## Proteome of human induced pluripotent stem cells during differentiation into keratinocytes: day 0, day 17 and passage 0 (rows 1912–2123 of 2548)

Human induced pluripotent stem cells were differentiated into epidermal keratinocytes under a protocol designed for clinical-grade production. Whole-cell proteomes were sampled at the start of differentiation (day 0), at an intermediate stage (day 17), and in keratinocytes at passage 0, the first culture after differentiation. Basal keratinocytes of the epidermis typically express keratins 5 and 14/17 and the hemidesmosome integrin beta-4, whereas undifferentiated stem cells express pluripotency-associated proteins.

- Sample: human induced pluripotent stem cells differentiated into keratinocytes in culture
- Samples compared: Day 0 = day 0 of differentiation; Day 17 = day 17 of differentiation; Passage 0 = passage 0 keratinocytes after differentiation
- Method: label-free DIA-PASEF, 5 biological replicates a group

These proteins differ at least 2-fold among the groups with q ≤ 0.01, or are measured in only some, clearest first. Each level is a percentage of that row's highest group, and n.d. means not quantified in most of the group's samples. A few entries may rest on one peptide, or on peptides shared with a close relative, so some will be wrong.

- RIC1 — Day 0 = 46, Day 17 = 81, Passage 0 = 100
- GOLPH3L — Day 0 = 100, Day 17 = 62, Passage 0 = 48
- CTSZ — Day 0 = 36, Day 17 = 100, Passage 0 = 37
- STK11IP — Day 0 = 47, Day 17 = 100, Passage 0 = 79
- RAB5C — Day 0 = 41, Day 17 = 100, Passage 0 = 66
- RBMX — Day 0 = 100, Day 17 = 62, Passage 0 = 47
- GCC2 — Day 0 = 100, Day 17 = 70, Passage 0 = 46
- MTM1 — Day 0 = 47, Day 17 = 65, Passage 0 = 100
- SUGP1 — Day 0 = 100, Day 17 = 47, Passage 0 = 77
- PPP1R11 — Day 0 = 41, Day 17 = 42, Passage 0 = 100
- WRAP53 — Day 0 = 100, Day 17 = 46, Passage 0 = 50
- MAP2K6 — Day 0 = 100, Day 17 = 45, Passage 0 = 42
- DDX55 — Day 0 = 100, Day 17 = 47, Passage 0 = 66
- ADPRS — Day 0 = 50, Day 17 = 100, Passage 0 = 95
- SCCPDH — Day 0 = 84, Day 17 = 100, Passage 0 = 49
- RAC2 — Day 0 = 41, Day 17 = 61, Passage 0 = 100
- NDST1 — Day 0 = 45, Day 17 = 82, Passage 0 = 100
- CTNNAL1 — Day 0 = 100, Day 17 = 37, Passage 0 = 50
- PCYOX1L — Day 0 = 47, Day 17 = 62, Passage 0 = 100
- NELFA — Day 0 = 100, Day 17 = 44, Passage 0 = 87
- MARVELD1 — Day 0 = 35, Day 17 = 74, Passage 0 = 100
- SF3B5 — Day 0 = 90, Day 17 = 41, Passage 0 = 100
- TGOLN2 — Day 0 = 51, Day 17 = 100, Passage 0 = 35
- CTDSPL2 — Day 0 = 100, Day 17 = 43, Passage 0 = 53
- YTHDC2 — Day 0 = 100, Day 17 = 50, Passage 0 = 80
- NEK9 — Day 0 = 46, Day 17 = 84, Passage 0 = 100
- DUS1L — Day 0 = 100, Day 17 = 49, Passage 0 = 45
- RHBDD2 — Day 0 = 40, Day 17 = 100, Passage 0 = 76
- PRKAR1A — Day 0 = 46, Day 17 = 100, Passage 0 = 65
- PIGS — Day 0 = 43, Day 17 = 100, Passage 0 = 83
- ALDH5A1 — Day 0 = 49, Day 17 = 100, Passage 0 = 44
- PI4KA — Day 0 = 47, Day 17 = 100, Passage 0 = 84
- DCTN2 — Day 0 = 49, Day 17 = 100, Passage 0 = 91
- HSP90AA4P — Day 0 = 100, Day 17 = 32, Passage 0 = 56
- LIMK1 — Day 0 = 100, Day 17 = 64, Passage 0 = 49
- DAP — Day 0 = 36, Day 17 = 98, Passage 0 = 100
- NPTN — Day 0 = 42, Day 17 = 100, Passage 0 = 96
- RNGTT — Day 0 = 100, Day 17 = 48, Passage 0 = 63
- HSPD1 — Day 0 = 100, Day 17 = 69, Passage 0 = 47
- C1D — Day 0 = 100, Day 17 = 32, Passage 0 = 54
- SCYL3 — Day 0 = 43, Day 17 = 100, Passage 0 = 76
- TM9SF4 — Day 0 = 44, Day 17 = 100, Passage 0 = 78
- B4GALT1 — Day 0 = 32, Day 17 = 100, Passage 0 = 90
- SGSM3 — Day 0 = 47, Day 17 = 100, Passage 0 = 63
- NUDT14 — Day 0 = 43, Day 17 = 100, Passage 0 = 80
- PI4KB — Day 0 = 45, Day 17 = 91, Passage 0 = 100
- CARD11 — Day 0 = 41, Day 17 = 100, Passage 0 = 57
- SH3GL1 — Day 0 = 48, Day 17 = 100, Passage 0 = 82
- H1-0 — Day 0 = 34, Day 17 = 100, Passage 0 = 42
- INPP5B — Day 0 = 100, Day 17 = 48, Passage 0 = 64
- CUL5 — Day 0 = 50, Day 17 = 100, Passage 0 = 82
- IRF2BP2 — Day 0 = 46, Day 17 = 57, Passage 0 = 100
- NCDN — Day 0 = 100, Day 17 = 48, Passage 0 = 80
- ZFAND6 — Day 0 = 100, Day 17 = 59, Passage 0 = 44
- VRK3 — Day 0 = 100, Day 17 = 50, Passage 0 = 39
- DHX34 — Day 0 = 100, Day 17 = 44, Passage 0 = 60
- DEF6 — Day 0 = 42, Day 17 = 100, Passage 0 = 86
- C2orf69 — Day 0 = 100, Day 17 = 59, Passage 0 = 49
- NPEPL1 — Day 0 = 45, Day 17 = 100, Passage 0 = 81
- NOA1 — Day 0 = 100, Day 17 = 54, Passage 0 = 49
- IPO13 — Day 0 = 47, Day 17 = 98, Passage 0 = 100
- MMUT — Day 0 = 47, Day 17 = 100, Passage 0 = 73
- PLCG2 — Day 0 = 72, Day 17 = 100, Passage 0 = 47
- SLC38A9 — Day 0 = 43, Day 17 = 100, Passage 0 = 71
- NUP50 — Day 0 = 100, Day 17 = 50, Passage 0 = 52
- TAF7 — Day 0 = 100, Day 17 = 49, Passage 0 = 62
- L3MBTL2 — Day 0 = 100, Day 17 = 52, Passage 0 = 46
- SLC12A9 — Day 0 = 49, Day 17 = 100, Passage 0 = 57
- NFXL1 — Day 0 = 100, Day 17 = 65, Passage 0 = 49
- HIBADH — Day 0 = 43, Day 17 = 100, Passage 0 = 37
- HSF1 — Day 0 = 89, Day 17 = 40, Passage 0 = 100
- GRWD1 — Day 0 = 100, Day 17 = 46, Passage 0 = 57
- LAMTOR3 — Day 0 = 44, Day 17 = 100, Passage 0 = 79
- KCNK6 — Day 0 = 37, Day 17 = 83, Passage 0 = 100
- STX7 — Day 0 = 36, Day 17 = 100, Passage 0 = 53
- EXOSC1 — Day 0 = 100, Day 17 = 49, Passage 0 = 67
- ECD — Day 0 = 100, Day 17 = 41, Passage 0 = 49
- ADGRL2 — Day 0 = 100, Day 17 = 62, Passage 0 = 50
- TMA7 — Day 0 = 100, Day 17 = 66, Passage 0 = 48
- ARPC2 — Day 0 = 47, Day 17 = 100, Passage 0 = 96
- ACO2 — Day 0 = 49, Day 17 = 100, Passage 0 = 80
- PCBP3 — Day 0 = 100, Day 17 = 65, Passage 0 = 43
- SUGT1 — Day 0 = 100, Day 17 = 43, Passage 0 = 51
- TPM1 — Day 0 = 46, Day 17 = 83, Passage 0 = 100
- TMX4 — Day 0 = 34, Day 17 = 100, Passage 0 = 69
- ZNF280C — Day 0 = 100, Day 17 = 40, Passage 0 = 73
- LAMTOR1 — Day 0 = 49, Day 17 = 100, Passage 0 = 92
- SDC4 — Day 0 = 38, Day 17 = 100, Passage 0 = 78
- UGGT2 — Day 0 = 48, Day 17 = 100, Passage 0 = 74
- ACY1 — Day 0 = 100, Day 17 = 69, Passage 0 = 46
- PGRMC2 — Day 0 = 47, Day 17 = 94, Passage 0 = 100
- TLN2 — Day 0 = 60, Day 17 = 49, Passage 0 = 100
- SNAPIN — Day 0 = 40, Day 17 = 69, Passage 0 = 100
- STK16 — Day 0 = 42, Day 17 = 100, Passage 0 = 71
- VPS26A — Day 0 = 50, Day 17 = 100, Passage 0 = 95
- DGAT1 — Day 0 = 37, Day 17 = 63, Passage 0 = 100
- COQ6 — Day 0 = 100, Day 17 = 75, Passage 0 = 44
- FOXO1 — Day 0 = 67, Day 17 = 44, Passage 0 = 100
- FCHSD1 — Day 0 = 40, Day 17 = 81, Passage 0 = 100
- HSPH1 — Day 0 = 100, Day 17 = 48, Passage 0 = 74
- POTEI — Day 0 = 43, Day 17 = 100, Passage 0 = 99
- POM121C — Day 0 = 100, Day 17 = 49, Passage 0 = 78
- GPRASP2 — Day 0 = 100, Day 17 = 40, Passage 0 = 67
- ARPC5 — Day 0 = 31, Day 17 = 100, Passage 0 = 95
- ECI1 — Day 0 = 80, Day 17 = 100, Passage 0 = 42
- RBM38 — Day 0 = 100, Day 17 = 40, Passage 0 = 84
- TWSG1 — Day 0 = 50, Day 17 = 46, Passage 0 = 100
- TMCC1 — Day 0 = 44, Day 17 = 100, Passage 0 = 95
- CDC42 — Day 0 = 47, Day 17 = 100, Passage 0 = 83
- POLR3D — Day 0 = 100, Day 17 = 48, Passage 0 = 61
- BPNT1 — Day 0 = 46, Day 17 = 100, Passage 0 = 86
- YOD1 — Day 0 = 41, Day 17 = 100, Passage 0 = 82
- NUDT8 — Day 0 = 42, Day 17 = 100, Passage 0 = 50
- ECH1 — Day 0 = 45, Day 17 = 100, Passage 0 = 81
- HSP90AB2P — Day 0 = 100, Day 17 = 41, Passage 0 = 58
- JAG1 — Day 0 = 45, Day 17 = 50, Passage 0 = 100
- LZTR1 — Day 0 = 38, Day 17 = 56, Passage 0 = 100
- TRUB1 — Day 0 = 70, Day 17 = 41, Passage 0 = 100
- RAB4A — Day 0 = 44, Day 17 = 93, Passage 0 = 100
- FBXW2 — Day 0 = 47, Day 17 = 83, Passage 0 = 100
- GOLIM4 — Day 0 = 45, Day 17 = 100, Passage 0 = 66
- ASB3 — Day 0 = 100, Day 17 = 45, Passage 0 = 49
- STARD7 — Day 0 = 100, Day 17 = 45, Passage 0 = 55
- AMBRA1 — Day 0 = 100, Day 17 = 49, Passage 0 = 66
- MNAT1 — Day 0 = 83, Day 17 = 47, Passage 0 = 100
- PCDHGB4 — Day 0 = 46, Day 17 = 55, Passage 0 = 100
- ETFDH — Day 0 = 48, Day 17 = 100, Passage 0 = 77
- HAUS4 — Day 0 = 100, Day 17 = 49, Passage 0 = 62
- PGS1 — Day 0 = 49, Day 17 = 100, Passage 0 = 65
- GYS2 — Day 0 = 32, Day 17 = 100, Passage 0 = 57
- ARHGDIA — Day 0 = 47, Day 17 = 100, Passage 0 = 93
- RPL22 — Day 0 = 100, Day 17 = 63, Passage 0 = 26
- HSD17B11 — Day 0 = 43, Day 17 = 100, Passage 0 = 62
- ABLIM1 — Day 0 = 46, Day 17 = 79, Passage 0 = 100
- ARMC5 — Day 0 = 100, Day 17 = 41, Passage 0 = 44
- PPM1G — Day 0 = 100, Day 17 = 48, Passage 0 = 57
- MAVS — Day 0 = 40, Day 17 = 100, Passage 0 = 82
- PICK1 — Day 0 = 100, Day 17 = 96, Passage 0 = 45
- ZFPL1 — Day 0 = 49, Day 17 = 100, Passage 0 = 93
- H2BC17 — Day 0 = 18, Day 17 = 14, Passage 0 = 100
- TDG — Day 0 = 42, Day 17 = 78, Passage 0 = 100
- SUZ12 — Day 0 = 100, Day 17 = 48, Passage 0 = 46
- HAGH — Day 0 = 44, Day 17 = 100, Passage 0 = 99
- PCCB — Day 0 = 96, Day 17 = 100, Passage 0 = 49
- PHLDA1 — Day 0 = 100, Day 17 = 42, Passage 0 = 50
- PDK1 — Day 0 = 100, Day 17 = 48, Passage 0 = 50
- CBX5 — Day 0 = 100, Day 17 = 42, Passage 0 = 48
- DNM3 — Day 0 = 100, Day 17 = 54, Passage 0 = 42
- DENND2B — Day 0 = 38, Day 17 = 51, Passage 0 = 100
- MBLAC2 — Day 0 = 44, Day 17 = 100, Passage 0 = 89
- FLOT2 — Day 0 = 56, Day 17 = 100, Passage 0 = 50
- CCNL2 — Day 0 = 100, Day 17 = 50, Passage 0 = 64
- NHP2 — Day 0 = 100, Day 17 = 48, Passage 0 = 52
- GPBP1 — Day 0 = 100, Day 17 = 43, Passage 0 = 48
- OCIAD2 — Day 0 = 70, Day 17 = 47, Passage 0 = 100
- GLA — Day 0 = 100, Day 17 = 56, Passage 0 = 47
- BPNT2 — Day 0 = 46, Day 17 = 95, Passage 0 = 100
- MACROD1 — Day 0 = 51, Day 17 = 100, Passage 0 = 41
- OSCP1 — Day 0 = 47, Day 17 = 100, Passage 0 = 95
- C8orf82 — Day 0 = 48, Day 17 = 100, Passage 0 = 66
- EPB41L3 — Day 0 = 48, Day 17 = 100, Passage 0 = 79
- KIRREL1 — Day 0 = 67, Day 17 = 47, Passage 0 = 100
- LRRC41 — Day 0 = 45, Day 17 = 100, Passage 0 = 71
- SEC13 — Day 0 = 46, Day 17 = 100, Passage 0 = 81
- CPSF6 — Day 0 = 100, Day 17 = 69, Passage 0 = 48
- CTNNA2 — Day 0 = 38, Day 17 = 100, Passage 0 = 74
- SFXN1 — Day 0 = 44, Day 17 = 100, Passage 0 = 68
- POLR1F — Day 0 = 100, Day 17 = 39, Passage 0 = 69
- BID — Day 0 = 69, Day 17 = 100, Passage 0 = 39
- AGO3 — Day 0 = 45, Day 17 = 69, Passage 0 = 100
- HACD2 — Day 0 = 37, Day 17 = 100, Passage 0 = 77
- PEF1 — Day 0 = 45, Day 17 = 65, Passage 0 = 100
- MRPL50 — Day 0 = 100, Day 17 = 57, Passage 0 = 36
- LMCD1 — Day 0 = 48, Day 17 = 60, Passage 0 = 100
- SMAD4 — Day 0 = 100, Day 17 = 50, Passage 0 = 64
- NFATC2IP — Day 0 = 100, Day 17 = 43, Passage 0 = 68
- BCS1L — Day 0 = 46, Day 17 = 78, Passage 0 = 100
- BTF3 — Day 0 = 100, Day 17 = 40, Passage 0 = 53
- ARL8A — Day 0 = 27, Day 17 = 100, Passage 0 = 44
- SPATA20 — Day 0 = 46, Day 17 = 100, Passage 0 = 65
- MGA — Day 0 = 100, Day 17 = 49, Passage 0 = 56
- ACOT7 — Day 0 = 100, Day 17 = 47, Passage 0 = 63
- CHP1 — Day 0 = 50, Day 17 = 76, Passage 0 = 100
- KANSL2 — Day 0 = 100, Day 17 = 48, Passage 0 = 55
- OXNAD1 — Day 0 = 100, Day 17 = 73, Passage 0 = 43
- HSP90AB3P — Day 0 = 100, Day 17 = 44, Passage 0 = 27
- ABHD4 — Day 0 = 69, Day 17 = 100, Passage 0 = 46
- RYBP — Day 0 = 100, Day 17 = 61, Passage 0 = 46
- RTTN — Day 0 = 100, Day 17 = 46, Passage 0 = 55
- TMEM120A — Day 0 = 43, Day 17 = 100, Passage 0 = 43
- CASC3 — Day 0 = 100, Day 17 = 46, Passage 0 = 72
- EPS15 — Day 0 = 50, Day 17 = 100, Passage 0 = 48
- SCO2 — Day 0 = 43, Day 17 = 100, Passage 0 = 71
- MARCKSL1 — Day 0 = 100, Day 17 = 56, Passage 0 = 27
- RHBDF2 — Day 0 = 38, Day 17 = 44, Passage 0 = 100
- TTF1 — Day 0 = 100, Day 17 = 43, Passage 0 = 45
- SNX18 — Day 0 = 50, Day 17 = 50, Passage 0 = 100
- C6orf47 — Day 0 = 47, Day 17 = 100, Passage 0 = 69
- GORAB — Day 0 = 24, Day 17 = 30, Passage 0 = 100
- TTPAL — Day 0 = 38, Day 17 = 66, Passage 0 = 100
- BRD8 — Day 0 = 100, Day 17 = 51, Passage 0 = 43
- MCAM — Day 0 = 100, Day 17 = 49, Passage 0 = 90
- SPC25 — Day 0 = 100, Day 17 = 44, Passage 0 = 48
- CFL2 — Day 0 = 47, Day 17 = 82, Passage 0 = 100
- WDR89 — Day 0 = 100, Day 17 = 62, Passage 0 = 49
- RPS5 — Day 0 = 100, Day 17 = 49, Passage 0 = 66
- BNIP2 — Day 0 = 48, Day 17 = 82, Passage 0 = 100
- KLHDC8B — Day 0 = 44, Day 17 = 80, Passage 0 = 100
- RAP2C — Day 0 = 29, Day 17 = 100, Passage 0 = 69
- TLCD1 — Day 0 = 100, Day 17 = 90, Passage 0 = 43
- POT1 — Day 0 = 100, Day 17 = 39, Passage 0 = 52
- CCDC71 — Day 0 = 100, Day 17 = 51, Passage 0 = 49